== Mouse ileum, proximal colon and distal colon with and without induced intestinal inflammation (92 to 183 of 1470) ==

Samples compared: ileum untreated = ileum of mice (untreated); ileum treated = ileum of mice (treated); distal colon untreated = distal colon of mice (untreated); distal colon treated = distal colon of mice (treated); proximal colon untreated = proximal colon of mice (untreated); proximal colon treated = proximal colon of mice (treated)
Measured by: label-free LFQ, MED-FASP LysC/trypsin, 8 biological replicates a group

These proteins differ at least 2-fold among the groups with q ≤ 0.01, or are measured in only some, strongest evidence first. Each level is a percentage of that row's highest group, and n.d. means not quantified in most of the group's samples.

Oat: ileum untreated = 100, ileum treated = 94, distal colon untreated = 19, distal colon treated = 14, proximal colon untreated = 29, proximal colon treated = 23; Defa23: ileum untreated = 72, ileum treated = 100, distal colon untreated = <1, distal colon treated = n.d., proximal colon untreated = n.d., proximal colon treated = n.d.; Fam3d: ileum untreated = 12, ileum treated = 8, distal colon untreated = 100, distal colon treated = 72, proximal colon untreated = 79, proximal colon treated = 54; Anxa3: ileum untreated = 12, ileum treated = 9, distal colon untreated = 81, distal colon treated = 100, proximal colon untreated = 33, proximal colon treated = 50; Cryz: ileum untreated = 11, ileum treated = 12, distal colon untreated = 89, distal colon treated = 100, proximal colon untreated = 88, proximal colon treated = 82; Btnl1: ileum untreated = 100, ileum treated = 100, distal colon untreated = 10, distal colon treated = 6, proximal colon untreated = 38, proximal colon treated = 25; Eno3: ileum untreated = 2, ileum treated = 3, distal colon untreated = 100, distal colon treated = 70, proximal colon untreated = 7, proximal colon treated = 10; Btnl6: ileum untreated = 77, ileum treated = 100, distal colon untreated = n.d., distal colon treated = 6, proximal colon untreated = 11, proximal colon treated = 11; Ang4: ileum untreated = 87, ileum treated = 100, distal colon untreated = 2, distal colon treated = <1, proximal colon untreated = <1, proximal colon treated = <1; Ctse: ileum untreated = 2, ileum treated = 1, distal colon untreated = 100, distal colon treated = 45, proximal colon untreated = 3, proximal colon treated = 5; Clec2h: ileum untreated = 63, ileum treated = 100, distal colon untreated = 10, distal colon treated = 14, proximal colon untreated = 10, proximal colon treated = 15; Rep15: ileum untreated = 10, ileum treated = 12, distal colon untreated = 76, distal colon treated = 100, proximal colon untreated = 47, proximal colon treated = 65; Dpyd: ileum untreated = 53, ileum treated = 100, distal colon untreated = 9, distal colon treated = 3, proximal colon untreated = 19, proximal colon treated = 8; Ggt1: ileum untreated = 47, ileum treated = 100, distal colon untreated = 3, distal colon treated = 3, proximal colon untreated = 4, proximal colon treated = 4; Akr1b8: ileum untreated = 18, ileum treated = 17, distal colon untreated = 89, distal colon treated = 78, proximal colon untreated = 100, proximal colon treated = 87; Slc27a2: ileum untreated = 100, ileum treated = 98, distal colon untreated = 8, distal colon treated = 9, proximal colon untreated = 7, proximal colon treated = 7; Aspa: ileum untreated = 37, ileum treated = 100, distal colon untreated = 3, distal colon treated = 7, proximal colon untreated = 4, proximal colon treated = 5; Tst: ileum untreated = 11, ileum treated = 12, distal colon untreated = 74, distal colon treated = 53, proximal colon untreated = 100, proximal colon treated = 57; Ugt1a1: ileum untreated = 47, ileum treated = 61, distal colon untreated = 2, distal colon treated = <1, proximal colon untreated = 100, proximal colon treated = 60; Hp: ileum untreated = 2, ileum treated = 32, distal colon untreated = <1, distal colon treated = 98, proximal colon untreated = <1, proximal colon treated = 100; Acsf2: ileum untreated = 10, ileum treated = 10, distal colon untreated = 39, distal colon treated = 28, proximal colon untreated = 100, proximal colon treated = 65; Klk1: ileum untreated = 12, ileum treated = 15, distal colon untreated = 100, distal colon treated = 54, proximal colon untreated = 58, proximal colon treated = 53; Pepd: ileum untreated = 84, ileum treated = 100, distal colon untreated = 20, distal colon treated = 18, proximal colon untreated = 17, proximal colon treated = 17; Hk1: ileum untreated = 22, ileum treated = 18, distal colon untreated = 96, distal colon treated = 100, proximal colon untreated = 91, proximal colon treated = 80; Casd1: ileum untreated = 9, ileum treated = 3, distal colon untreated = 87, distal colon treated = 100, proximal colon untreated = 60, proximal colon treated = 36; Ear2: ileum untreated = 28, ileum treated = 24, distal colon untreated = 5, distal colon treated = 78, proximal colon untreated = 6, proximal colon treated = 100; Aldob: ileum untreated = 94, ileum treated = 100, distal colon untreated = 23, distal colon treated = 13, proximal colon untreated = 23, proximal colon treated = 18; Cyp4f14: ileum untreated = 100, ileum treated = 76, distal colon untreated = 17, distal colon treated = 11, proximal colon untreated = 30, proximal colon treated = 20.
St3gal4: ileum untreated = 100, ileum treated = 96, distal colon untreated = 30, distal colon treated = 18, proximal colon untreated = 16, proximal colon treated = 11; Arg2: ileum untreated = 77, ileum treated = 100, distal colon untreated = 2, distal colon treated = n.d., proximal colon untreated = 12, proximal colon treated = 12; Cndp2: ileum untreated = 82, ileum treated = 100, distal colon untreated = 17, distal colon treated = 18, proximal colon untreated = 15, proximal colon treated = 16; Sgsm3: ileum untreated = 19, ileum treated = 19, distal colon untreated = 82, distal colon treated = 64, proximal colon untreated = 100, proximal colon treated = 67; Itih4: ileum untreated = 9, ileum treated = 42, distal colon untreated = 4, distal colon treated = 91, proximal colon untreated = 8, proximal colon treated = 100; Niban1: ileum untreated = 18, ileum treated = 16, distal colon untreated = 88, distal colon treated = 100, proximal colon untreated = 59, proximal colon treated = 74; Sec14l2: ileum untreated = 83, ileum treated = 100, distal colon untreated = 12, distal colon treated = 9, proximal colon untreated = 20, proximal colon treated = 13; Prxl2b: ileum untreated = 79, ileum treated = 100, distal colon untreated = 19, distal colon treated = 17, proximal colon untreated = 19, proximal colon treated = 17; Khk: ileum untreated = 99, ileum treated = 100, distal colon untreated = 9, distal colon treated = 6, proximal colon untreated = 9, proximal colon treated = 7; Anxa1: ileum untreated = 18, ileum treated = 15, distal colon untreated = 71, distal colon treated = 100, proximal colon untreated = 36, proximal colon treated = 67; Mptx1: ileum untreated = <1, ileum treated = n.d., distal colon untreated = 100, distal colon treated = 11, proximal colon untreated = <1, proximal colon treated = 1; Enpp7: ileum untreated = 56, ileum treated = 100, distal colon untreated = 4, distal colon treated = 3, proximal colon untreated = 5, proximal colon treated = 5; Mptx2: ileum untreated = 100, ileum treated = 84, distal colon untreated = 36, distal colon treated = 16, proximal colon untreated = 1, proximal colon treated = 2; B4galnt3: ileum untreated = 6, ileum treated = 7, distal colon untreated = 100, distal colon treated = 91, proximal colon untreated = 8, proximal colon treated = 9; Mep1a: ileum untreated = 59, ileum treated = 100, distal colon untreated = 16, distal colon treated = 4, proximal colon untreated = 23, proximal colon treated = 16; Tgoln1/Tgoln2: ileum untreated = 22, ileum treated = 22, distal colon untreated = 96, distal colon treated = 91, proximal colon untreated = 100, proximal colon treated = 86; Tmt1b: ileum untreated = 11, ileum treated = 7, distal colon untreated = 26, distal colon treated = 20, proximal colon untreated = 100, proximal colon treated = 45; Ifit1bl2: ileum untreated = 48, ileum treated = 100, distal colon untreated = 4, distal colon treated = 10, proximal colon untreated = 13, proximal colon treated = 18; 1810065E05Rik: ileum untreated = 1, ileum treated = n.d., distal colon untreated = 6, distal colon treated = 3, proximal colon untreated = 100, proximal colon treated = 59; Xpnpep1: ileum untreated = 90, ileum treated = 100, distal colon untreated = 19, distal colon treated = 19, proximal colon untreated = 19, proximal colon treated = 20; H2-T3: ileum untreated = 79, ileum treated = 100, distal colon untreated = 5, distal colon treated = n.d., proximal colon untreated = 32, proximal colon treated = 25; Fgg: ileum untreated = 14, ileum treated = 24, distal colon untreated = 7, distal colon treated = 100, proximal colon untreated = 11, proximal colon treated = 86; Mrc1: ileum untreated = 12, ileum treated = 6, distal colon untreated = 31, distal colon treated = 100, proximal colon untreated = 27, proximal colon treated = 68; Ces2e: ileum untreated = 71, ileum treated = 100, distal colon untreated = 18, distal colon treated = 10, proximal colon untreated = 38, proximal colon treated = 29; Dgat1: ileum untreated = 100, ileum treated = 81, distal colon untreated = 8, distal colon treated = 11, proximal colon untreated = 9, proximal colon treated = 5; Golph3l: ileum untreated = 19, ileum treated = 20, distal colon untreated = 100, distal colon treated = 79, proximal colon untreated = 99, proximal colon treated = 70; Pnp2: ileum untreated = 76, ileum treated = 100, distal colon untreated = 18, distal colon treated = 10, proximal colon untreated = 23, proximal colon treated = 22; Fmo5: ileum untreated = 100, ileum treated = 89, distal colon untreated = 10, distal colon treated = 9, proximal colon untreated = 49, proximal colon treated = 19.
Appl2: ileum untreated = 23, ileum treated = 19, distal colon untreated = 100, distal colon treated = 63, proximal colon untreated = 88, proximal colon treated = 70; Hid1: ileum untreated = 20, ileum treated = 17, distal colon untreated = 100, distal colon treated = 78, proximal colon untreated = 83, proximal colon treated = 56; Fut4: ileum untreated = 20, ileum treated = 14, distal colon untreated = 100, distal colon treated = 91, proximal colon untreated = 80, proximal colon treated = 51; Slc2a1: ileum untreated = 15, ileum treated = 14, distal colon untreated = 74, distal colon treated = 80, proximal colon untreated = 100, proximal colon treated = 86; Nans: ileum untreated = 18, ileum treated = 16, distal colon untreated = 100, distal colon treated = 70, proximal colon untreated = 60, proximal colon treated = 52; Sarg: ileum untreated = 73, ileum treated = 100, distal colon untreated = 10, distal colon treated = 10, proximal colon untreated = 26, proximal colon treated = 15; Ndrg2: ileum untreated = 17, ileum treated = 17, distal colon untreated = 100, distal colon treated = 84, proximal colon untreated = 43, proximal colon treated = 43; Tmem236: ileum untreated = 83, ileum treated = 100, distal colon untreated = 24, distal colon treated = 18, proximal colon untreated = 17, proximal colon treated = 16; Gstm1: ileum untreated = 20, ileum treated = 17, distal colon untreated = 100, distal colon treated = 55, proximal colon untreated = 65, proximal colon treated = 45; Abcg2: ileum untreated = 90, ileum treated = 100, distal colon untreated = 21, distal colon treated = 17, proximal colon untreated = 25, proximal colon treated = 20; Bcl2l15: ileum untreated = 88, ileum treated = 100, distal colon untreated = 3, distal colon treated = n.d., proximal colon untreated = n.d., proximal colon treated = n.d.; Gpd1: ileum untreated = 97, ileum treated = 100, distal colon untreated = 20, distal colon treated = 17, proximal colon untreated = 34, proximal colon treated = 21; Slc27a4: ileum untreated = 100, ileum treated = 85, distal colon untreated = 20, distal colon treated = 15, proximal colon untreated = 38, proximal colon treated = 24; Ano6: ileum untreated = 95, ileum treated = 100, distal colon untreated = 16, distal colon treated = 23, proximal colon untreated = 17, proximal colon treated = 14; Iigp1: ileum untreated = 20, ileum treated = 28, distal colon untreated = 2, distal colon treated = 69, proximal colon untreated = 4, proximal colon treated = 100; Prodh: ileum untreated = 82, ileum treated = 100, distal colon untreated = 17, distal colon treated = 15, proximal colon untreated = 35, proximal colon treated = 26; Cyp2c65: ileum untreated = 14, ileum treated = 15, distal colon untreated = 6, distal colon treated = 2, proximal colon untreated = 100, proximal colon treated = 55; Slc4a7: ileum untreated = 20, ileum treated = 13, distal colon untreated = 91, distal colon treated = 97, proximal colon untreated = 100, proximal colon treated = 74; Cyp2d26: ileum untreated = 100, ileum treated = 96, distal colon untreated = 9, distal colon treated = 7, proximal colon untreated = 11, proximal colon treated = 11; Ace: ileum untreated = 71, ileum treated = 100, distal colon untreated = 19, distal colon treated = 24, proximal colon untreated = 23, proximal colon treated = 25; Prdx6: ileum untreated = 12, ileum treated = 14, distal colon untreated = 90, distal colon treated = 100, proximal colon untreated = 33, proximal colon treated = 43; Slc34a2: ileum untreated = 66, ileum treated = 100, distal colon untreated = 4, distal colon treated = n.d., proximal colon untreated = n.d., proximal colon treated = n.d.; Fgb: ileum untreated = 14, ileum treated = 24, distal colon untreated = 9, distal colon treated = 100, proximal colon untreated = 12, proximal colon treated = 92; Rab17: ileum untreated = 81, ileum treated = 100, distal colon untreated = 11, distal colon treated = 12, proximal colon untreated = 21, proximal colon treated = 17; Slc50a1: ileum untreated = 8, ileum treated = 8, distal colon untreated = 57, distal colon treated = 55, proximal colon untreated = 100, proximal colon treated = 73; Fga: ileum untreated = 16, ileum treated = 27, distal colon untreated = 9, distal colon treated = 96, proximal colon untreated = 13, proximal colon treated = 100; Fam162a: ileum untreated = 23, ileum treated = 18, distal colon untreated = 50, distal colon treated = 47, proximal colon untreated = 100, proximal colon treated = 63; Dpep1: ileum untreated = 82, ileum treated = 100, distal colon untreated = 23, distal colon treated = 11, proximal colon untreated = 35, proximal colon treated = 27.
Apoc1: ileum untreated = 100, ileum treated = 48, distal colon untreated = 7, distal colon treated = 15, proximal colon untreated = 7, proximal colon treated = 30; Aqp4: ileum untreated = 2, ileum treated = 4, distal colon untreated = 84, distal colon treated = 100, proximal colon untreated = 31, proximal colon treated = 61; Mlxipl: ileum untreated = 57, ileum treated = 100, distal colon untreated = 11, distal colon treated = 12, proximal colon untreated = 11, proximal colon treated = 17; Bche: ileum untreated = 78, ileum treated = 100, distal colon untreated = 21, distal colon treated = 11, proximal colon untreated = 45, proximal colon treated = 21; S100a1: ileum untreated = 9, ileum treated = 10, distal colon untreated = 100, distal colon treated = 87, proximal colon untreated = 75, proximal colon treated = 79; Pdxdc1: ileum untreated = 28, ileum treated = 25, distal colon untreated = 90, distal colon treated = 73, proximal colon untreated = 100, proximal colon treated = 75; Atp2c2: ileum untreated = 10, ileum treated = 9, distal colon untreated = 100, distal colon treated = 54, proximal colon untreated = 65, proximal colon treated = 34; Papln: ileum untreated = 100, ileum treated = 93, distal colon untreated = 24, distal colon treated = 17, proximal colon untreated = 33, proximal colon treated = 14.